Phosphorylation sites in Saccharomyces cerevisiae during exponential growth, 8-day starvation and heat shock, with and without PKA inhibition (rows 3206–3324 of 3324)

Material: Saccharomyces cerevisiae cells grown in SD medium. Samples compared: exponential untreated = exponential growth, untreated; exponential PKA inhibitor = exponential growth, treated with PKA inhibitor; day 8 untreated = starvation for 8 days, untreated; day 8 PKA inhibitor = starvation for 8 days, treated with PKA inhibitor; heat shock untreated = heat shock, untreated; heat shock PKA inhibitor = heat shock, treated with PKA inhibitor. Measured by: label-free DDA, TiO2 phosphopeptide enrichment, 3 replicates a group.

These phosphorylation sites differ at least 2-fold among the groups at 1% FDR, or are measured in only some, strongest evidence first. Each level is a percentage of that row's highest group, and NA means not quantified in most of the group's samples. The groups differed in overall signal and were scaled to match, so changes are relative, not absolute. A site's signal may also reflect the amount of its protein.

ACF4 S9 (Assembly-complementing factor 4) [P47129]: exponential untreated = 100, exponential PKA inhibitor = 69, day 8 untreated = NA, day 8 PKA inhibitor = NA, heat shock untreated = NA, heat shock PKA inhibitor = NA; VAC8 S18 (Vacuolar protein 8) [P39968]: exponential untreated = NA, exponential PKA inhibitor = NA, day 8 untreated = 72, day 8 PKA inhibitor = 100, heat shock untreated = NA, heat shock PKA inhibitor = NA; ALY1 S184 (Arrestin-related trafficking adapter 6) [P36117]: exponential untreated = 100, exponential PKA inhibitor = 74, day 8 untreated = NA, day 8 PKA inhibitor = NA, heat shock untreated = NA, heat shock PKA inhibitor = NA; ARP8 S233 (Actin-like protein ARP8) [Q12386]: exponential untreated = NA, exponential PKA inhibitor = NA, day 8 untreated = 69, day 8 PKA inhibitor = 100, heat shock untreated = NA, heat shock PKA inhibitor = NA; PXL1 S43 (Paxillin-like protein 1) [P36166]: exponential untreated = 100, exponential PKA inhibitor = 85, day 8 untreated = NA, day 8 PKA inhibitor = NA, heat shock untreated = 91, heat shock PKA inhibitor = 68; CYR1 S63 (Adenylate cyclase) [P08678]: exponential untreated = NA, exponential PKA inhibitor = NA, day 8 untreated = NA, day 8 PKA inhibitor = 73, heat shock untreated = 100, heat shock PKA inhibitor = 79; ASK10 S1021 (Activator of SKN7 protein 10) [P48361]: exponential untreated = 77, exponential PKA inhibitor = 95, day 8 untreated = NA, day 8 PKA inhibitor = 69, heat shock untreated = 100, heat shock PKA inhibitor = 76; LSP1 T28 (Sphingolipid long chain base-responsive protein LSP1) [Q12230]: exponential untreated = NA, exponential PKA inhibitor = NA, day 8 untreated = 75, day 8 PKA inhibitor = 100, heat shock untreated = NA, heat shock PKA inhibitor = NA; FUN30 S28 (ATP-dependent helicase FUN30) [P31380]: exponential untreated = NA, exponential PKA inhibitor = NA, day 8 untreated = NA, day 8 PKA inhibitor = NA, heat shock untreated = 100, heat shock PKA inhibitor = 81; MAP2 T2 (Methionine aminopeptidase 2) [P38174]: exponential untreated = 77, exponential PKA inhibitor = 100, day 8 untreated = NA, day 8 PKA inhibitor = NA, heat shock untreated = 72, heat shock PKA inhibitor = 71; HOF1 S370 (Cytokinesis protein 2) [Q05080]: exponential untreated = 74, exponential PKA inhibitor = NA, day 8 untreated = NA, day 8 PKA inhibitor = NA, heat shock untreated = 100, heat shock PKA inhibitor = NA; SND1 T740 (SRP-independent targeting protein 1) [Q04007]: exponential untreated = 70, exponential PKA inhibitor = 97, day 8 untreated = 100, day 8 PKA inhibitor = NA, heat shock untreated = 69, heat shock PKA inhibitor = 84; GID7 S20 (GID complex subunit 7) [P25569]: exponential untreated = NA, exponential PKA inhibitor = NA, day 8 untreated = 75, day 8 PKA inhibitor = 100, heat shock untreated = NA, heat shock PKA inhibitor = NA; APL6 S726 (AP-3 complex subunit beta) [P46682]: exponential untreated = 71, exponential PKA inhibitor = 76, day 8 untreated = NA, day 8 PKA inhibitor = 77, heat shock untreated = 100, heat shock PKA inhibitor = NA; ASK10 T1017 (Activator of SKN7 protein 10) [P48361]: exponential untreated = 77, exponential PKA inhibitor = 95, day 8 untreated = NA, day 8 PKA inhibitor = 70, heat shock untreated = 100, heat shock PKA inhibitor = 76; DNF2 T1546 (Phospholipid-transporting ATPase DNF2) [Q12675]: exponential untreated = 100, exponential PKA inhibitor = 86, day 8 untreated = NA, day 8 PKA inhibitor = NA, heat shock untreated = NA, heat shock PKA inhibitor = NA; BNI1 S1889 (Protein BNI1) [P41832]: exponential untreated = NA, exponential PKA inhibitor = NA, day 8 untreated = NA, day 8 PKA inhibitor = NA, heat shock untreated = 100, heat shock PKA inhibitor = 74; MKS1 S217 (Negative regulator of RAS-cAMP pathway) [P34072]: exponential untreated = NA, exponential PKA inhibitor = NA, day 8 untreated = 78, day 8 PKA inhibitor = 100, heat shock untreated = NA, heat shock PKA inhibitor = NA; BIT61 S144 (Target of rapamycin complex 2 subunit BIT61) [P47041]: exponential untreated = 75, exponential PKA inhibitor = 98, day 8 untreated = NA, day 8 PKA inhibitor = NA, heat shock untreated = 100, heat shock PKA inhibitor = 76; PWP2 S912 (Periodic tryptophan protein 2) [P25635]: exponential untreated = 100, exponential PKA inhibitor = 85, day 8 untreated = NA, day 8 PKA inhibitor = NA, heat shock untreated = 83, heat shock PKA inhibitor = NA; RAS1 S198 (Ras-like protein 1) [P01119]: exponential untreated = 87, exponential PKA inhibitor = 100, day 8 untreated = NA, day 8 PKA inhibitor = NA, heat shock untreated = NA, heat shock PKA inhibitor = NA; TRM7 S69 (tRNA (cytidine(32)/guanosine(34)-2'-O)-methyltransferase) [P38238]: exponential untreated = NA, exponential PKA inhibitor = NA, day 8 untreated = 100, day 8 PKA inhibitor = 79, heat shock untreated = NA, heat shock PKA inhibitor = NA; TCB1 S59 (Tricalbin-1) [Q12466]: exponential untreated = NA, exponential PKA inhibitor = NA, day 8 untreated = 100, day 8 PKA inhibitor = 79, heat shock untreated = NA, heat shock PKA inhibitor = NA.
VTC2 S187 (Vacuolar transporter chaperone complex subunit 2) [P43585]: exponential untreated = 100, exponential PKA inhibitor = 72, day 8 untreated = NA, day 8 PKA inhibitor = NA, heat shock untreated = 97, heat shock PKA inhibitor = 70; FRT2 S62 (Protein HPH2) [P39734]: exponential untreated = NA, exponential PKA inhibitor = NA, day 8 untreated = 71, day 8 PKA inhibitor = 100, heat shock untreated = NA, heat shock PKA inhibitor = NA; FIP1 S50 (Pre-mRNA polyadenylation factor FIP1) [P45976]: exponential untreated = 73, exponential PKA inhibitor = 89, day 8 untreated = NA, day 8 PKA inhibitor = NA, heat shock untreated = 100, heat shock PKA inhibitor = 93; GAL11 S985 (Mediator of RNA polymerase II transcription subunit 15) [P19659]: exponential untreated = 88, exponential PKA inhibitor = 100, day 8 untreated = 77, day 8 PKA inhibitor = 72, heat shock untreated = 92, heat shock PKA inhibitor = NA; HIS7 S351 (Imidazole glycerol phosphate synthase hisHF) [P33734]: exponential untreated = NA, exponential PKA inhibitor = NA, day 8 untreated = 100, day 8 PKA inhibitor = 76, heat shock untreated = NA, heat shock PKA inhibitor = NA; NUM1 S648 (Nuclear migration protein NUM1) [Q00402]: exponential untreated = NA, exponential PKA inhibitor = NA, day 8 untreated = NA, day 8 PKA inhibitor = NA, heat shock untreated = 100, heat shock PKA inhibitor = 76; YNR034W-A S39 (Uncharacterized protein YNR034W-A) [Q3E841]: exponential untreated = NA, exponential PKA inhibitor = NA, day 8 untreated = 100, day 8 PKA inhibitor = 80, heat shock untreated = NA, heat shock PKA inhibitor = NA; SGT1 S156 (Protein SGT1) [Q08446]: exponential untreated = NA, exponential PKA inhibitor = NA, day 8 untreated = 86, day 8 PKA inhibitor = 100, heat shock untreated = NA, heat shock PKA inhibitor = NA; SEC3 T321 (Exocyst complex component SEC3) [P33332]: exponential untreated = NA, exponential PKA inhibitor = 82, day 8 untreated = NA, day 8 PKA inhibitor = NA, heat shock untreated = 100, heat shock PKA inhibitor = 91; RTF1 S90 (RNA polymerase-associated protein RTF1) [P53064]: exponential untreated = NA, exponential PKA inhibitor = NA, day 8 untreated = 100, day 8 PKA inhibitor = 96, heat shock untreated = NA, heat shock PKA inhibitor = NA; SMY2 T70 (Protein SMY2) [P32909]: exponential untreated = 81, exponential PKA inhibitor = 82, day 8 untreated = NA, day 8 PKA inhibitor = NA, heat shock untreated = 83, heat shock PKA inhibitor = 100; AVT1 S64 (Vacuolar amino acid transporter 1) [P47082]: exponential untreated = NA, exponential PKA inhibitor = NA, day 8 untreated = NA, day 8 PKA inhibitor = NA, heat shock untreated = 86, heat shock PKA inhibitor = 100; YTA7 S241 (ATPase histone chaperone YTA7) [P40340]: exponential untreated = NA, exponential PKA inhibitor = NA, day 8 untreated = NA, day 8 PKA inhibitor = NA, heat shock untreated = 90, heat shock PKA inhibitor = 100; REG1 S570 (Resistance to glucose repression protein 1) [Q00816]: exponential untreated = NA, exponential PKA inhibitor = NA, day 8 untreated = 88, day 8 PKA inhibitor = 100, heat shock untreated = NA, heat shock PKA inhibitor = NA; ROD1 S706 (Protein ROD1) [Q02805]: exponential untreated = NA, exponential PKA inhibitor = NA, day 8 untreated = 97, day 8 PKA inhibitor = 100, heat shock untreated = NA, heat shock PKA inhibitor = NA; HXT5 S32 (Probable glucose transporter HXT5) [P38695]: exponential untreated = NA, exponential PKA inhibitor = NA, day 8 untreated = 100, day 8 PKA inhibitor = 87, heat shock untreated = NA, heat shock PKA inhibitor = NA; SEC16 S674 (COPII coat assembly protein SEC16) [P48415]: exponential untreated = 96, exponential PKA inhibitor = 100, day 8 untreated = NA, day 8 PKA inhibitor = NA, heat shock untreated = NA, heat shock PKA inhibitor = 96; INP52 T1032 (Polyphosphatidylinositol phosphatase INP52) [P50942]: exponential untreated = NA, exponential PKA inhibitor = NA, day 8 untreated = 93, day 8 PKA inhibitor = 100, heat shock untreated = NA, heat shock PKA inhibitor = NA; TPS1 S226 (Alpha,alpha-trehalose-phosphate synthase [UDP-forming] 56 kDa subunit) [Q00764]: exponential untreated = NA, exponential PKA inhibitor = NA, day 8 untreated = 92, day 8 PKA inhibitor = 100, heat shock untreated = NA, heat shock PKA inhibitor = NA; ACF4 S61 (Assembly-complementing factor 4) [P47129]: exponential untreated = NA, exponential PKA inhibitor = NA, day 8 untreated = NA, day 8 PKA inhibitor = 94, heat shock untreated = NA, heat shock PKA inhibitor = 100; RTK1 S14 (Probable serine/threonine-protein kinase RTK1) [Q12100]: exponential untreated = NA, exponential PKA inhibitor = NA, day 8 untreated = 100, day 8 PKA inhibitor = 97, heat shock untreated = NA, heat shock PKA inhibitor = NA; YIL077C S230 (PUP1 protein homolog) [P40508]: exponential untreated = NA, exponential PKA inhibitor = NA, day 8 untreated = 97, day 8 PKA inhibitor = 100, heat shock untreated = NA, heat shock PKA inhibitor = NA; HSP12 S14 (12 kDa heat shock protein) [P22943]: exponential untreated = NA, exponential PKA inhibitor = NA, day 8 untreated = 99, day 8 PKA inhibitor = 100, heat shock untreated = NA, heat shock PKA inhibitor = NA.
HSP104 S454 (Heat shock protein 104) [P31539]: exponential untreated = NA, exponential PKA inhibitor = NA, day 8 untreated = 100, day 8 PKA inhibitor = 99, heat shock untreated = NA, heat shock PKA inhibitor = NA; ZRC1 S207 (Vacuolar zinc transporter ZRC1) [P20107]: exponential untreated = NA, exponential PKA inhibitor = NA, day 8 untreated = 100, day 8 PKA inhibitor = 99, heat shock untreated = NA, heat shock PKA inhibitor = NA; MCK1 S202 (Protein kinase MCK1) [P21965]: exponential untreated = NA, exponential PKA inhibitor = NA, day 8 untreated = 100, day 8 PKA inhibitor = 100, heat shock untreated = NA, heat shock PKA inhibitor = NA; PDR15 S863 (ATP-dependent permease PDR15) [Q04182]: exponential untreated = NA, exponential PKA inhibitor = 99, day 8 untreated = NA, day 8 PKA inhibitor = NA, heat shock untreated = NA, heat shock PKA inhibitor = 100; HAA1 S437 (Transcriptional activator HAA1) [Q12753]: exponential untreated = NA, exponential PKA inhibitor = NA, day 8 untreated = 99, day 8 PKA inhibitor = 100, heat shock untreated = NA, heat shock PKA inhibitor = NA; GLG1 S477 (Glycogenin-1) [P36143]: exponential untreated = NA, exponential PKA inhibitor = NA, day 8 untreated = 99, day 8 PKA inhibitor = 100, heat shock untreated = NA, heat shock PKA inhibitor = NA; NTH2 S112 (Probable trehalase) [P35172]: exponential untreated = NA, exponential PKA inhibitor = NA, day 8 untreated = 100, day 8 PKA inhibitor = 100, heat shock untreated = NA, heat shock PKA inhibitor = NA; CTR9 S977 (RNA polymerase-associated protein CTR9) [P89105]: exponential untreated = NA, exponential PKA inhibitor = NA, day 8 untreated = 100, day 8 PKA inhibitor = NA, heat shock untreated = NA, heat shock PKA inhibitor = NA; GRE1 T106 (Protein GRE1) [Q08969]: exponential untreated = NA, exponential PKA inhibitor = NA, day 8 untreated = NA, day 8 PKA inhibitor = 100, heat shock untreated = NA, heat shock PKA inhibitor = NA; HBT1 S846 (Protein HBT1) [Q07653]: exponential untreated = NA, exponential PKA inhibitor = NA, day 8 untreated = NA, day 8 PKA inhibitor = 100, heat shock untreated = NA, heat shock PKA inhibitor = NA; TCO89 S334 (Target of rapamycin complex 1 subunit TCO89) [Q08921]: exponential untreated = NA, exponential PKA inhibitor = NA, day 8 untreated = 100, day 8 PKA inhibitor = NA, heat shock untreated = NA, heat shock PKA inhibitor = NA; YKL050C S536 (Uncharacterized protein YKL050C) [P35736]: exponential untreated = NA, exponential PKA inhibitor = NA, day 8 untreated = NA, day 8 PKA inhibitor = 100, heat shock untreated = NA, heat shock PKA inhibitor = NA; EIS1 S72 (Eisosome protein 1) [Q05050]: exponential untreated = NA, exponential PKA inhibitor = NA, day 8 untreated = 100, day 8 PKA inhibitor = NA, heat shock untreated = NA, heat shock PKA inhibitor = NA; NUM1 S357 (Nuclear migration protein NUM1) [Q00402]: exponential untreated = NA, exponential PKA inhibitor = NA, day 8 untreated = 100, day 8 PKA inhibitor = NA, heat shock untreated = NA, heat shock PKA inhibitor = NA; IML1 T743 (Vacuolar membrane-associated protein IML1) [P47170]: exponential untreated = NA, exponential PKA inhibitor = NA, day 8 untreated = 100, day 8 PKA inhibitor = NA, heat shock untreated = NA, heat shock PKA inhibitor = NA; TCO89 S122 (Target of rapamycin complex 1 subunit TCO89) [Q08921]: exponential untreated = NA, exponential PKA inhibitor = NA, day 8 untreated = 100, day 8 PKA inhibitor = NA, heat shock untreated = NA, heat shock PKA inhibitor = NA; YKL050C S912 (Uncharacterized protein YKL050C) [P35736]: exponential untreated = NA, exponential PKA inhibitor = NA, day 8 untreated = NA, day 8 PKA inhibitor = 100, heat shock untreated = NA, heat shock PKA inhibitor = NA; GAC1 T631 (Serine/threonine-protein phosphatase 1 regulatory subunit GAC1) [P28006]: exponential untreated = NA, exponential PKA inhibitor = NA, day 8 untreated = 100, day 8 PKA inhibitor = NA, heat shock untreated = NA, heat shock PKA inhibitor = NA; YLR419W S140 (Putative ATP-dependent RNA helicase YLR419W) [Q06698]: exponential untreated = NA, exponential PKA inhibitor = NA, day 8 untreated = 100, day 8 PKA inhibitor = NA, heat shock untreated = NA, heat shock PKA inhibitor = NA; RAS2 S188 and/or T195 (Ras-like protein 2) [P01120]: exponential untreated = NA, exponential PKA inhibitor = NA, day 8 untreated = 100, day 8 PKA inhibitor = NA, heat shock untreated = NA, heat shock PKA inhibitor = NA; YDL218W S303 (Uncharacterized membrane protein YDL218W) [Q07629]: exponential untreated = NA, exponential PKA inhibitor = NA, day 8 untreated = NA, day 8 PKA inhibitor = 100, heat shock untreated = NA, heat shock PKA inhibitor = NA; YDL218W S220 (Uncharacterized membrane protein YDL218W) [Q07629]: exponential untreated = NA, exponential PKA inhibitor = NA, day 8 untreated = NA, day 8 PKA inhibitor = 100, heat shock untreated = NA, heat shock PKA inhibitor = NA; HRK1 S156 (Serine/threonine-protein kinase HRK1) [Q08732]: exponential untreated = NA, exponential PKA inhibitor = NA, day 8 untreated = 100, day 8 PKA inhibitor = NA, heat shock untreated = NA, heat shock PKA inhibitor = NA.
MCR1 S37 (NADH-cytochrome b5 reductase 2) [P36060]: exponential untreated = NA, exponential PKA inhibitor = NA, day 8 untreated = 100, day 8 PKA inhibitor = NA, heat shock untreated = NA, heat shock PKA inhibitor = NA; SRP68 T576 (Signal recognition particle subunit SRP68) [P38687]: exponential untreated = NA, exponential PKA inhibitor = NA, day 8 untreated = 100, day 8 PKA inhibitor = NA, heat shock untreated = NA, heat shock PKA inhibitor = NA; VID30 S450 (GID complex subunit 1) [P53076]: exponential untreated = NA, exponential PKA inhibitor = NA, day 8 untreated = 100, day 8 PKA inhibitor = NA, heat shock untreated = NA, heat shock PKA inhibitor = NA; NUP60 S183 (Nucleoporin NUP60) [P39705]: exponential untreated = NA, exponential PKA inhibitor = 100, day 8 untreated = NA, day 8 PKA inhibitor = NA, heat shock untreated = NA, heat shock PKA inhibitor = NA; YKL050C S448 (Uncharacterized protein YKL050C) [P35736]: exponential untreated = NA, exponential PKA inhibitor = NA, day 8 untreated = NA, day 8 PKA inhibitor = 100, heat shock untreated = NA, heat shock PKA inhibitor = NA; YNL115C T246 (Uncharacterized vacuolar membrane protein YNL115C) [P53925]: exponential untreated = NA, exponential PKA inhibitor = NA, day 8 untreated = NA, day 8 PKA inhibitor = 100, heat shock untreated = NA, heat shock PKA inhibitor = NA; YDL218W T294 (Uncharacterized membrane protein YDL218W) [Q07629]: exponential untreated = NA, exponential PKA inhibitor = NA, day 8 untreated = NA, day 8 PKA inhibitor = 100, heat shock untreated = NA, heat shock PKA inhibitor = NA; SCD6 S238 (Protein SCD6) [P45978]: exponential untreated = NA, exponential PKA inhibitor = NA, day 8 untreated = 100, day 8 PKA inhibitor = NA, heat shock untreated = NA, heat shock PKA inhibitor = NA; YKL050C S909 (Uncharacterized protein YKL050C) [P35736]: exponential untreated = NA, exponential PKA inhibitor = NA, day 8 untreated = NA, day 8 PKA inhibitor = 100, heat shock untreated = NA, heat shock PKA inhibitor = NA; YNL195C S204 (Uncharacterized protein YNL195C) [P40168]: exponential untreated = NA, exponential PKA inhibitor = NA, day 8 untreated = NA, day 8 PKA inhibitor = 100, heat shock untreated = NA, heat shock PKA inhibitor = NA; JEN1 S66 and/or T70 (Carboxylic acid transporter protein homolog) [P36035]: exponential untreated = NA, exponential PKA inhibitor = NA, day 8 untreated = 100, day 8 PKA inhibitor = NA, heat shock untreated = NA, heat shock PKA inhibitor = NA; PDR15 S20 (ATP-dependent permease PDR15) [Q04182]: exponential untreated = NA, exponential PKA inhibitor = 100, day 8 untreated = NA, day 8 PKA inhibitor = NA, heat shock untreated = NA, heat shock PKA inhibitor = NA; ACC1 S461 (Acetyl-CoA carboxylase) [Q00955]: exponential untreated = NA, exponential PKA inhibitor = NA, day 8 untreated = 100, day 8 PKA inhibitor = NA, heat shock untreated = NA, heat shock PKA inhibitor = NA; ROM1 S433 (RHO1 GDP-GTP exchange protein 1) [P53046]: exponential untreated = NA, exponential PKA inhibitor = NA, day 8 untreated = NA, day 8 PKA inhibitor = 100, heat shock untreated = NA, heat shock PKA inhibitor = NA; SEA4 S136 (SEH-associated protein 4) [P38164]: exponential untreated = NA, exponential PKA inhibitor = NA, day 8 untreated = 100, day 8 PKA inhibitor = NA, heat shock untreated = NA, heat shock PKA inhibitor = NA; CDC19 T184 (Pyruvate kinase 1) [P00549]: exponential untreated = NA, exponential PKA inhibitor = NA, day 8 untreated = 100, day 8 PKA inhibitor = NA, heat shock untreated = NA, heat shock PKA inhibitor = NA; INO1 T2 (Inositol-3-phosphate synthase) [P11986]: exponential untreated = NA, exponential PKA inhibitor = NA, day 8 untreated = 100, day 8 PKA inhibitor = NA, heat shock untreated = NA, heat shock PKA inhibitor = NA; TOM70 S78 (Mitochondrial import receptor subunit TOM70) [P07213]: exponential untreated = NA, exponential PKA inhibitor = NA, day 8 untreated = NA, day 8 PKA inhibitor = NA, heat shock untreated = 100, heat shock PKA inhibitor = NA; IRA2 S870 and/or S871 (Inhibitory regulator protein IRA2) [P19158]: exponential untreated = NA, exponential PKA inhibitor = NA, day 8 untreated = 100, day 8 PKA inhibitor = NA, heat shock untreated = NA, heat shock PKA inhibitor = NA; OSH2 T720 (Oxysterol-binding protein homolog 2) [Q12451]: exponential untreated = NA, exponential PKA inhibitor = NA, day 8 untreated = 100, day 8 PKA inhibitor = NA, heat shock untreated = NA, heat shock PKA inhibitor = NA; FYV8 S237 (Protein FYV8) [P46949]: exponential untreated = NA, exponential PKA inhibitor = NA, day 8 untreated = NA, day 8 PKA inhibitor = 100, heat shock untreated = NA, heat shock PKA inhibitor = NA; IKS1 S299 (Probable serine/threonine-protein kinase IKS1) [P47042]: exponential untreated = NA, exponential PKA inhibitor = NA, day 8 untreated = NA, day 8 PKA inhibitor = 100, heat shock untreated = NA, heat shock PKA inhibitor = NA; CIT1 S462 (Citrate synthase, mitochondrial) [P00890]: exponential untreated = NA, exponential PKA inhibitor = NA, day 8 untreated = 100, day 8 PKA inhibitor = NA, heat shock untreated = NA, heat shock PKA inhibitor = NA.
YRB2 S181 (Ran-specific GTPase-activating protein 2) [P40517]: exponential untreated = NA, exponential PKA inhibitor = NA, day 8 untreated = NA, day 8 PKA inhibitor = 100, heat shock untreated = NA, heat shock PKA inhibitor = NA; YKL023W S47 (Uncharacterized protein YKL023W) [P36103]: exponential untreated = NA, exponential PKA inhibitor = NA, day 8 untreated = 100, day 8 PKA inhibitor = NA, heat shock untreated = NA, heat shock PKA inhibitor = NA; RSC6 T303 (Chromatin structure-remodeling complex protein RSC6) [P25632]: exponential untreated = NA, exponential PKA inhibitor = NA, day 8 untreated = 100, day 8 PKA inhibitor = NA, heat shock untreated = NA, heat shock PKA inhibitor = NA; GIP4 T597 (GLC7-interacting protein 4) [P39732]: exponential untreated = NA, exponential PKA inhibitor = NA, day 8 untreated = 100, day 8 PKA inhibitor = NA, heat shock untreated = NA, heat shock PKA inhibitor = NA; MUK1 S56 (Protein MUK1) [Q02866]: exponential untreated = NA, exponential PKA inhibitor = NA, day 8 untreated = NA, day 8 PKA inhibitor = 100, heat shock untreated = NA, heat shock PKA inhibitor = NA; AIM21 T85 (Altered inheritance of mitochondria protein 21) [P40563]: exponential untreated = NA, exponential PKA inhibitor = NA, day 8 untreated = NA, day 8 PKA inhibitor = 100, heat shock untreated = NA, heat shock PKA inhibitor = NA; SKY1 S414 (Serine/threonine-protein kinase SKY1) [Q03656]: exponential untreated = NA, exponential PKA inhibitor = NA, day 8 untreated = NA, day 8 PKA inhibitor = 100, heat shock untreated = NA, heat shock PKA inhibitor = NA; DAK2 S367 (Dihydroxyacetone kinase 2) [P43550]: exponential untreated = NA, exponential PKA inhibitor = NA, day 8 untreated = NA, day 8 PKA inhibitor = 100, heat shock untreated = NA, heat shock PKA inhibitor = NA; SHP1 S321 (UBX domain-containing protein 1) [P34223]: exponential untreated = NA, exponential PKA inhibitor = NA, day 8 untreated = NA, day 8 PKA inhibitor = NA, heat shock untreated = 100, heat shock PKA inhibitor = NA; MFB1 S319 (Mitochondrial F-box protein MFB1) [Q04922]: exponential untreated = 100, exponential PKA inhibitor = NA, day 8 untreated = NA, day 8 PKA inhibitor = NA, heat shock untreated = NA, heat shock PKA inhibitor = NA; LAM5 S140 (Membrane-anchored lipid-binding protein LAM5) [P43560]: exponential untreated = NA, exponential PKA inhibitor = NA, day 8 untreated = NA, day 8 PKA inhibitor = 100, heat shock untreated = NA, heat shock PKA inhibitor = NA; GLG1 S481 (Glycogenin-1) [P36143]: exponential untreated = NA, exponential PKA inhibitor = NA, day 8 untreated = 100, day 8 PKA inhibitor = NA, heat shock untreated = NA, heat shock PKA inhibitor = NA; ADK1 T160 (Adenylate kinase) [P07170]: exponential untreated = NA, exponential PKA inhibitor = NA, day 8 untreated = 100, day 8 PKA inhibitor = NA, heat shock untreated = NA, heat shock PKA inhibitor = NA; ALO1 S378 (D-arabinono-1,4-lactone oxidase) [P54783]: exponential untreated = NA, exponential PKA inhibitor = NA, day 8 untreated = 100, day 8 PKA inhibitor = NA, heat shock untreated = NA, heat shock PKA inhibitor = NA; CTT1 S434 (Catalase T) [P06115]: exponential untreated = NA, exponential PKA inhibitor = NA, day 8 untreated = 100, day 8 PKA inhibitor = NA, heat shock untreated = NA, heat shock PKA inhibitor = NA; RSA3 S7 (Ribosome assembly protein 3) [Q05942]: exponential untreated = 100, exponential PKA inhibitor = NA, day 8 untreated = NA, day 8 PKA inhibitor = NA, heat shock untreated = NA, heat shock PKA inhibitor = NA; KIN1 S46 (Serine/threonine protein kinase KIN1) [P13185]: exponential untreated = NA, exponential PKA inhibitor = NA, day 8 untreated = NA, day 8 PKA inhibitor = 100, heat shock untreated = NA, heat shock PKA inhibitor = NA; ABP1 S167 (Actin-binding protein) [P15891]: exponential untreated = NA, exponential PKA inhibitor = NA, day 8 untreated = NA, day 8 PKA inhibitor = 100, heat shock untreated = NA, heat shock PKA inhibitor = NA; LSG1 S107 (Large subunit GTPase 1) [P53145]: exponential untreated = NA, exponential PKA inhibitor = NA, day 8 untreated = 100, day 8 PKA inhibitor = NA, heat shock untreated = NA, heat shock PKA inhibitor = NA; ESF1 S372 (Pre-rRNA-processing protein ESF1) [Q06344]: exponential untreated = NA, exponential PKA inhibitor = NA, day 8 untreated = 100, day 8 PKA inhibitor = NA, heat shock untreated = NA, heat shock PKA inhibitor = NA; MTC5 S417 (Maintenance of telomere capping protein 5) [Q03897]: exponential untreated = NA, exponential PKA inhibitor = NA, day 8 untreated = 100, day 8 PKA inhibitor = NA, heat shock untreated = NA, heat shock PKA inhibitor = NA; YKL050C T724 (Uncharacterized protein YKL050C) [P35736]: exponential untreated = NA, exponential PKA inhibitor = NA, day 8 untreated = NA, day 8 PKA inhibitor = 100, heat shock untreated = NA, heat shock PKA inhibitor = NA; HPR1 S234 (THO complex subunit HPR1) [P17629]: exponential untreated = NA, exponential PKA inhibitor = 100, day 8 untreated = NA, day 8 PKA inhibitor = NA, heat shock untreated = NA, heat shock PKA inhibitor = NA.
GRE1 T120 (Protein GRE1) [Q08969]: exponential untreated = NA, exponential PKA inhibitor = NA, day 8 untreated = NA, day 8 PKA inhibitor = 100, heat shock untreated = NA, heat shock PKA inhibitor = NA; RTK1 S17 (Probable serine/threonine-protein kinase RTK1) [Q12100]: exponential untreated = NA, exponential PKA inhibitor = NA, day 8 untreated = NA, day 8 PKA inhibitor = 100, heat shock untreated = NA, heat shock PKA inhibitor = NA; XDJ1 S183 (DnaJ protein homolog XDJ1) [P39102]: exponential untreated = NA, exponential PKA inhibitor = NA, day 8 untreated = 100, day 8 PKA inhibitor = NA, heat shock untreated = NA, heat shock PKA inhibitor = NA; ATG13 S429 (Autophagy-related protein 13) [Q06628]: exponential untreated = NA, exponential PKA inhibitor = NA, day 8 untreated = NA, day 8 PKA inhibitor = NA, heat shock untreated = NA, heat shock PKA inhibitor = 100.